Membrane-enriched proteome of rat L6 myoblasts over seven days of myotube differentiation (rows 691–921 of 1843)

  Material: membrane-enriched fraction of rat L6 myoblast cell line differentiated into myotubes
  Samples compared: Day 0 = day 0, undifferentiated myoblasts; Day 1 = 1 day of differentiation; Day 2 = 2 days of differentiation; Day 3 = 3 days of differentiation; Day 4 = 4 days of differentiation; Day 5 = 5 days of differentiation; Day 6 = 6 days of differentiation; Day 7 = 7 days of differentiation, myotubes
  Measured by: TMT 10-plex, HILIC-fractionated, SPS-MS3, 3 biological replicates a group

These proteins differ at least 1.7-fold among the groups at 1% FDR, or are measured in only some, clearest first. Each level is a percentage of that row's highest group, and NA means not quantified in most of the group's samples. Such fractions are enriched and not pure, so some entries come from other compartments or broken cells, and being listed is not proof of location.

Symbol	Description	Day 0	Day 1	Day 2	Day 3	Day 4	Day 5	Day 6	Day 7
Fnta	Isoform of Q04631, Farnesyltransferase, CAAX box, alpha	44	55	100	77	88	88	95	99
Spcs2	Protein Spcs2	100	90	69	66	56	56	50	48
Nans	N-acetylneuraminic acid synthase	46	53	100	71	83	79	88	82
Kcnn3	Small conductance calcium-activated potassium channel protein 3	39	76	73	86	89	90	98	100
Cystm1	Isoform of D4A713, Protein Cystm1	100	68	47	56	42	47	39	38
Lmnb1	Isoform of P70615, Lamin-B1	100	93	66	60	55	55	50	50
Epha3	Isoform of O08680, Ephrin type-A receptor 3	100	93	69	62	60	55	50	48
Pitpnb	Isoform of P53812, Phosphatidylinositol transfer protein beta isoform	100	93	69	66	61	56	54	53
Mtx3	Protein Mtx3	48	58	60	84	89	100	91	95
Atp5mg	ATP synthase F(0) complex subunit g, mitochondrial	43	45	59	76	86	92	100	95
Slc35b3	Protein Slc35b3	100	92	64	52	44	50	41	40
Ivd	Isovaleryl-CoA dehydrogenase, mitochondrial	45	49	70	65	81	81	96	100
Arhgap23	Protein Arhgap23	100	84	65	71	58	56	51	49
Coro1c	Coronin	100	85	80	64	59	51	50	47
Man2b2	Alpha-mannosidase	47	62	91	91	100	89	78	69
Ppfia4	Isoform of Q91Z80, Liprin-alpha-4	47	56	61	79	86	85	97	100
Rab43	Ras-related protein Rab-43	100	87	64	66	52	57	48	45
Grn	Isoform of P23785, Granulin, isoform CRA_c	44	56	69	89	95	100	98	95
Mfap3l	Microfibrillar-associated protein 3-like	58	60	43	67	77	98	100	100
Sorbs1	Isoform of P84109, Sorbin and SH3 domain-containing protein 1	53	36	43	66	78	82	100	98
Stt3b	Protein Stt3b	100	95	69	65	58	59	49	46
Olfml2a	Protein Olfml2a	46	72	69	79	92	99	100	94
Gnl1	Guanine nucleotide-binding protein-like 1	52	66	95	78	89	87	98	100
Arl2	Isoform of O08697, ADP-ribosylation factor-like 2, isoform CRA_a	25	25	37	45	61	64	91	100
Asap2	Protein Asap2	46	54	67	80	93	96	98	100
Psmd14	Proteasome (Prosome, macropain) 26S subunit, non-ATPase, 14	41	47	100	56	70	76	77	75
Tmem165	Putative divalent cation/proton antiporter TMEM165	100	84	58	57	50	52	47	47
Purb	Isoform of Q68A21, Transcriptional activator protein Pur-beta	41	62	97	82	93	85	100	95
Slc2a3	Isoform of Q07647, Solute carrier family 2, facilitated glucose transporter member 3	93	100	65	72	62	61	54	51
Hnrnpll	Protein Hnrnpll	47	60	100	88	91	87	92	92
Faah	Fatty-acid amide hydrolase 1	32	47	42	57	69	88	100	99
Dctn5	Protein Dctn5	40	47	71	69	86	86	100	97
Adamts12	Protein Adamts12	100	77	56	44	43	40	38	36
Dynll1	Dynein light chain 1, cytoplasmic	42	49	100	60	63	65	64	65
Synpo2	Synaptopodin-2	37	55	56	68	80	82	100	97
Mmp15	Protein Mmp15	100	99	72	79	67	63	54	50
Coq8a	Atypical kinase COQ8A, mitochondrial	16	27	25	34	44	72	83	100
Itpripl2	Itpripl2 protein	100	67	46	46	35	42	37	36
Snrnp27	Isoform of A0A0G2K533, Protein Gmcl1	37	43	78	76	97	95	100	100
Ftsj3	pre-rRNA 2'-O-ribose RNA methyltransferase FTSJ3	100	94	50	60	47	54	46	52
Acsf2	Medium-chain acyl-CoA ligase ACSF2, mitochondrial	45	50	63	66	72	79	98	100
Csrp2	Isoform of Q62908, Cysteine and glycine-rich protein 2	76	75	100	64	63	50	50	44
Ahctf1	Protein Ahctf1	100	84	59	61	54	53	51	53
Yy1	Protein Yy1	40	57	97	77	91	90	100	100
Neb	Protein Neb	21	32	27	31	46	54	78	100
Tmtc3	Protein Tmtc3	100	95	68	70	61	58	54	51
Clptm1l	Protein Clptm1l	100	88	59	66	58	59	49	48
Srgap3	Protein Srgap3	28	39	62	68	76	75	85	100
Sema3d	Protein Sema3d	100	82	65	51	46	46	42	43
Lman2	Lman2 protein	100	98	84	74	61	64	55	50
Itpr1	Inositol 1,4,5-trisphosphate-gated calcium channel ITPR1	100	83	67	71	58	57	49	47
Klhl22	Isoform of D3ZZC3, Kelch-like protein 22	49	55	89	76	87	88	96	100
Guk1	Guanylate kinase 1, isoform CRA_a	48	50	77	66	83	87	100	98
Idh3a	Isoform of Q99NA5, Isocitrate dehydrogenase	52	52	72	75	89	84	100	97
Mki67	Protein Mki67	90	100	39	42	44	63	54	47
Fam171a2	Protein Fam171a2	52	67	73	79	82	90	96	100
Eef1a1	Elongation factor 1-alpha 1	52	61	100	77	83	82	91	91
Gk	Glycerol kinase	52	50	55	61	64	81	88	100
Prune1	Exopolyphosphatase PRUNE1	44	56	72	79	88	87	100	96
Them6	Protein THEM6	100	95	59	56	51	48	46	43
Armt1	Damage-control phosphatase ARMT1	39	44	66	60	74	88	100	91
Ndufaf7	Protein arginine methyltransferase NDUFAF7, mitochondrial	46	44	58	67	85	81	100	90
LOC103692579	Protein Atad2b	77	100	66	67	57	57	51	49
RGD1305350	Protein RGD1305350	93	100	87	70	62	61	53	49
Serpinh1	Isoform of P29457, Serine (Or cysteine) proteinase inhibitor, clade H, member 1, isoform CRA_b	100	90	68	62	51	49	44	44
Endod1	Protein Endod1	100	70	46	54	54	63	65	72
Usp5	Protein LOC100911959	51	62	86	80	87	84	94	100
Rad50	Isoform of Q9JIL8, DNA repair protein RAD50	46	66	100	91	96	93	97	97
Cul4a	Protein Cul4a	48	57	71	80	86	89	93	100
Arl15	Protein Arl15	100	75	53	58	51	53	49	49
Uqcrh	Cytochrome b-c1 complex subunit 6, mitochondrial	75	84	84	98	91	100	68	43
B4galt5	Protein B4galt5	100	94	69	63	55	60	51	47
Cdc42ep1	Cdc42 effector protein 1	100	89	76	66	54	50	41	51
Lgals3	Isoform of P08699, Galectin	100	78	51	51	45	59	55	61
Gys1	Glycogen [starch] synthase, muscle	43	52	84	76	89	90	100	94
Frg1	Protein Frg1	45	61	100	79	92	89	92	89
Tpst1	Protein-tyrosine sulfotransferase 1	100	94	56	57	58	62	53	47
Usp28	Ubiquitin carboxyl-terminal hydrolase 28	50	73	91	81	92	93	100	92
Rab27a	Ras-related protein Rab-27A	92	100	73	68	63	59	49	50
Brwd3	Protein Brwd3	100	79	54	56	50	45	38	36
Zdhhc20	Palmitoyltransferase	100	90	72	63	51	56	47	48
Mob4	MOB-like protein phocein	50	55	76	73	89	89	96	100
Cdca8	Isoform of Q6AXW0, Borealin	100	71	47	45	47	52	47	43
Nampt	Nicotinamide phosphoribosyltransferase	52	51	63	67	76	83	90	100
Coq2	Isoform of Q499N4, 4-hydroxybenzoate polyprenyltransferase, mitochondrial	100	98	58	66	52	54	47	41
Psmd7	Proteasome (Prosome, macropain) 26S subunit, non-ATPase, 7 (Predicted)	48	58	92	74	87	85	100	93
Erlin2	Erlin-2	100	87	61	61	56	60	53	52
Taco1	Translational activator of cytochrome c oxidase 1	45	50	62	74	87	84	98	100
Vdac1	Non-selective voltage-gated ion channel VDAC1	54	52	60	71	86	93	97	100
Ppan	Peter pan homolog (Drosophila)	100	80	50	53	50	53	47	50
Asmtl	Protein Asmtl	31	38	68	56	75	77	93	100
Ube2j1	Protein Ube2j1	100	93	68	66	54	57	45	44
Fam98c	Protein Fam98c	40	46	64	67	72	88	92	100
Anxa11	Annexin	52	58	69	73	82	84	100	95
Fam234b	Protein FAM234B	100	75	50	57	49	60	53	51
Slc1a4	Amino acid transporter	100	72	51	51	46	51	48	55
Gpat4	1-acylglycerol-3-phosphate O-acyltransferase 6 (Lysophosphatidic acid acyltransferase, zeta)	100	82	55	62	55	58	53	51
Tmem179b	Protein Tmem179b	100	79	60	61	53	53	46	45
Bfar	Bifunctional apoptosis regulator	100	95	71	71	54	64	52	48
Atp13a2	Cation-transporting ATPase	100	90	66	68	59	55	46	45
Gfpt1	Isoform of P82808, Glutamine fructose-6-phosphate transaminase 1, isoform CRA_a	100	93	80	80	68	56	49	48
Slc2a13	Proton myo-inositol cotransporter	97	100	69	66	54	57	49	48
Arfrp1	ADP-ribosylation factor-related protein 1	100	92	60	66	56	50	44	52
Slc25a1	Tricarboxylate transport protein, mitochondrial	100	82	63	59	51	58	47	47
Scai	Protein Scai	45	54	66	71	80	86	97	100
Cryl1	Lambda-crystallin homolog	52	52	53	59	74	83	97	100
Kmt2a	Protein Kmt2a	100	81	48	49	47	49	44	48
Glt8d1	Isoform of Q6AYF6, Da2-24	100	79	70	55	54	52	48	51
Sf3b5	Protein Sf3b5	63	58	100	64	63	60	51	48
Tm7sf3	Transmembrane 7 superfamily member 3	100	74	59	59	49	48	45	45
Oplah	5-oxoprolinase	57	49	58	66	75	81	92	100
Tubb6	Protein Tubb6	51	66	88	84	94	92	100	95
Sel1l	Isoform of Q80Z70, Protein sel-1 homolog 1	95	100	75	72	62	66	55	54
Gdpd1	Isoform of Q0VGK4, Glycerophosphodiester phosphodiesterase domain-containing protein 1	52	65	66	80	91	94	96	100
Alg8	Protein Alg8	100	66	56	49	46	48	47	41
Lmf2	Lipase maturation factor 2	100	77	56	55	51	52	50	46
Mccc1	Isoform of Q5I0C3, Methylcrotonoyl-CoA carboxylase subunit alpha, mitochondrial	47	49	73	67	81	89	96	100
Pdk1	Isoform of Q63065,	33	30	38	55	79	92	100	94
Fasn	Fatty acid synthase	100	81	91	70	62	57	56	55
Cd99	Cd99 protein	100	83	58	64	55	58	45	45
Pmpca	Mitochondrial-processing peptidase subunit alpha	48	50	77	74	91	91	100	91
Aco2	Aconitate hydratase, mitochondrial	55	47	89	75	86	88	100	99
Cap1	Adenylyl cyclase-associated protein 1	100	77	73	62	58	59	54	48
Trim3	Isoform of O70277, Tripartite motif protein 3, isoform CRA_a	50	54	78	75	83	85	100	98
Rgs19	Regulator of G-protein signaling 19	100	68	51	55	49	55	45	48
Akr7a2	Aflatoxin B1 aldehyde reductase member 2	50	51	71	69	82	87	98	100
Fam210a	Protein FAM210A	46	45	72	69	85	97	100	98
Fam8a1	Protein Fam8a1	94	100	74	66	58	58	54	47
Oaf	Out at first protein homolog	100	68	41	42	41	40	36	36
LOC679811	Protein LOC679811	100	84	49	57	46	48	44	43
LOC102550385	Protein Lyrm4	48	40	66	64	81	82	94	100
Nudt5	ADP-sugar pyrophosphatase	47	46	66	63	81	82	100	94
Ptpn1	Tyrosine-protein phosphatase non-receptor type 1	100	93	74	66	57	63	55	52
Gramd1a	Isoform of Q3KR56, GRAM domain containing 1A, isoform CRA_a	99	100	70	75	56	55	48	45
Aprt	Adenine phosphoribosyltransferase	45	50	91	70	78	83	97	100
Baiap2	Isoform of Q6GMN2, Brain-specific angiogenesis inhibitor 1-associated protein 2	100	64	52	61	49	62	49	48
Pomt1	Protein O-mannosyl-transferase 1	100	98	76	67	56	55	47	44
Rtcb	RNA-splicing ligase RtcB homolog	52	63	100	81	89	88	98	97
Ptprd	Protein Ptprd	100	76	51	52	55	57	50	44
Rnft1	Protein Rnft1	68	68	100	47	43	50	34	29
Rap2a	Protein Rap2a	100	75	53	58	48	55	45	47
Zfp106	Protein Zfp106	100	79	48	60	51	51	45	44
Hsf1	Protein Hsf1	42	65	100	90	100	93	100	98
Abcd3	Isoform of P16970, ATP-binding cassette sub-family D member 3	100	88	57	59	50	54	49	49
Slc31a1	High affinity copper uptake protein 1	100	91	69	65	56	67	51	51
Col4a3bp	Procollagen, type IV, alpha 3 (Goodpasture antigen) binding protein (Predicted), isoform CRA_a	47	58	72	73	84	87	97	100
Eea1	Protein Eea1	58	57	53	60	67	78	89	100
Rac1	Ras-related C3 botulinum toxin substrate 1	100	91	54	78	63	63	53	60
Cad	DNA fragmentation factor subunit beta	100	83	71	60	55	51	54	52
Rpn2	Dolichyl-diphosphooligosaccharide--protein glycosyltransferase subunit 2	100	89	78	69	65	64	57	54
Wdr75	Protein Wdr75	44	63	100	80	90	85	92	91
Tmx2	Thioredoxin-related transmembrane protein 2	100	97	66	65	57	59	54	51
Auh	Methylglutaconyl-CoA hydratase, mitochondrial	49	52	61	68	86	84	100	93
Pald1	Protein Pald1	48	71	100	69	65	60	60	62
Nit2	Omega-amidase NIT2	50	50	62	66	80	83	96	100
Rpl37a	Isoform of D4AAZ6, 60S ribosomal protein L37a	49	46	100	49	51	64	64	62
Nap1l4	Nucleosome assembly protein 1-like 4	50	45	70	58	75	83	95	100
Tmem208	Protein Tmem208	100	91	68	67	63	61	54	47
Sqle	Squalene monooxygenase	91	90	100	76	60	56	48	47
Ldhb	L-lactate dehydrogenase B chain	52	49	54	64	79	87	91	100
Fth1	Isoform of P19132, Ferritin	100	59	73	49	39	49	47	45
Sntb2	Protein Sntb2	52	57	71	75	82	79	87	100
Hfe2	Isoform of Q8N7M5, Hemochromatosis type 2 (Juvenile) (Human homolog)	18	29	32	39	53	68	79	100
Pip4k2b	Phosphatidylinositol 5-phosphate 4-kinase type-2 beta	46	53	72	70	80	82	95	100
Rhoa	Transforming protein RhoA	100	77	57	65	55	56	48	53
Atp8b2	Phospholipid-transporting ATPase	100	66	47	51	41	44	37	39
Cd276	CD276 antigen	100	93	53	75	56	58	46	45
PVR	Poliovirus receptor	46	62	100	57	59	58	56	54
Palm2	Protein Palm2	50	77	82	100	100	96	91	93
Bsg	Basigin	49	68	100	71	82	77	75	67
Pkd2	Protein Pkd2	100	77	62	66	54	60	55	54
Scd2	Isoform of Q6P7B9, Protein LOC100912469	100	99	74	80	45	53	43	33
Mcl1	Induced myeloid leukemia cell differentiation protein Mcl-1 homolog	100	91	62	62	58	59	56	53
Hist2h3c2	Histone H3	100	74	51	49	48	47	47	50
Nras	GTPase NRas	100	88	64	68	60	53	49	49
Cntn1	Contactin-1	100	70	46	45	41	51	47	54
Gsn	Gelsolin	54	56	68	69	81	84	95	100
Hs6st1	Heparan sulfate 6-O-sulfotransferase 1 (Predicted)	100	92	65	66	56	60	50	47
Sfxn1	Isoform of Q63965, Sideroflexin	100	81	79	63	55	56	48	47
Nsfl1c	NSFL1 cofactor p47	46	49	50	65	74	79	91	100
Klc4	Kinesin light chain 4	48	64	89	88	97	88	100	100
Dact3	Protein Dact3	100	98	51	52	39	42	37	35
Ktn1	Protein Ktn1	95	100	74	69	61	53	55	45
Srpx2	Sushi repeat-containing protein SRPX2	23	20	43	57	70	77	81	100
Fam98b	Protein Fam98b	48	62	100	84	90	88	92	93
Otof	Isoform of Q9ERC5, Otoferlin	22	21	26	47	57	70	79	100
Os9	Protein OS-9	94	100	67	66	57	57	46	48
Stom	Protein Stom	100	59	50	50	45	48	44	44
Steap2	Protein Steap2	100	69	46	45	42	42	40	38
Marcks	Myristoylated alanine-rich C-kinase substrate	100	88	67	69	65	64	55	44
Trpv2	Isoform of Q9WUD2, Transient receptor potential cation channel subfamily V member 2	100	83	57	42	37	43	38	32
Cst3	Cystatin-C	42	47	50	67	83	84	97	100
Rnpep	Isoform of O09175, Aminopeptidase B	57	54	71	72	84	89	100	99
Hadha	Trifunctional enzyme subunit alpha, mitochondrial	53	55	72	72	88	86	100	97
Arse	Arylsulfatase E	92	100	82	81	68	63	54	49
Itgb1	Isoform of P49134, Integrin beta 1 (Fibronectin receptor beta)	94	100	80	84	66	65	57	54
Rab11fip5	Protein Rab11fip5	47	55	71	90	100	98	92	90
Gltscr2	Glioma tumor suppressor candidate region gene 2	100	65	43	50	47	51	45	48
Hs1bp3	Protein Hs1bp3	41	54	73	73	86	82	100	100
Sirt5	NAD-dependent protein deacylase sirtuin-5, mitochondrial	49	64	84	79	85	85	100	96
Sec22b	Vesicle-trafficking protein SEC22b	100	82	77	60	54	63	54	52
Ndc1	Nucleoporin NDC1	100	73	61	49	48	50	46	44
Tspan7	Tetraspanin	100	60	50	48	56	61	57	63
Rnf122	Protein Rnf122	49	54	48	46	58	71	86	100
Adipor1	Adiponectin receptor 1, isoform CRA_a	49	44	40	58	67	82	88	100
Csnk1a1	Isoform of P97633, Casein kinase I isoform alpha	45	53	82	64	81	86	100	93
Znf22	Zinc finger protein 22	100	75	90	53	50	61	49	59
Dhrs1	Dehydrogenase/reductase (SDR family) member 1	95	100	87	83	69	64	55	50
Cpt2	Carnitine O-palmitoyltransferase 2, mitochondrial	50	55	64	72	89	91	99	100
Reps1	Protein Reps1	47	54	68	99	100	88	84	86
Dnm1	Dynamin-1	45	44	68	70	84	90	100	97
Ptprm	Protein-tyrosine-phosphatase	100	68	48	66	52	60	47	50
Tk1	Isoform of P27158, Thymidine kinase	100	71	41	44	40	61	39	36
Fxr1	RNA-binding protein FXR1	45	75	81	82	94	99	100	88
Dhx15	DEAH (Asp-Glu-Ala-His) box polypeptide 15 (Predicted), isoform CRA_b	48	52	100	74	78	69	76	74
Ppil1	Peptidyl-prolyl cis-trans isomerase	48	64	92	89	97	92	100	100
Adam17	Isoform of Q9Z1K9, A disintegrin and metalloproteinase domain 17 (Tumor necrosis factor, alpha, converting enzyme), isoform CRA_a	100	94	67	69	60	60	53	53
Zcchc17	Protein Zcchc17	38	58	86	83	94	88	100	97
Pycr1	Pyrroline-5-carboxylate reductase	100	81	75	62	58	54	55	57
Tmem126a	Transmembrane protein 126A	48	49	52	70	89	95	93	100
Entpd5	Isoform of Q6P6S9, Ectonucleoside triphosphate diphosphohydrolase 5	43	53	52	60	75	80	99	100
Cybc1	Cytochrome b-245 chaperone 1	100	89	68	67	60	62	58	55
Dnaja2	DnaJ homolog subfamily A member 2	54	59	100	64	74	71	77	77
Akap8l	Protein Akap8l	45	45	76	71	82	88	100	94
Wdr37	Protein Wdr37	45	56	65	72	80	83	92	100
Dcaf11	DDB1- and CUL4-associated factor 11	50	57	65	72	83	86	93	100
Asah1	Acid ceramidase	50	60	64	96	97	100	98	96
Ctnnd1	Catenin (Cadherin associated protein), delta 1 (Predicted), isoform CRA_a	100	73	59	62	53	53	45	47
Frs2	Protein Frs2	100	71	50	58	52	53	46	46
Rab7a	Ras-related protein Rab-7a	97	100	79	77	67	63	58	57
Tm9sf3	Protein Tm9sf3	100	95	85	67	59	57	52	48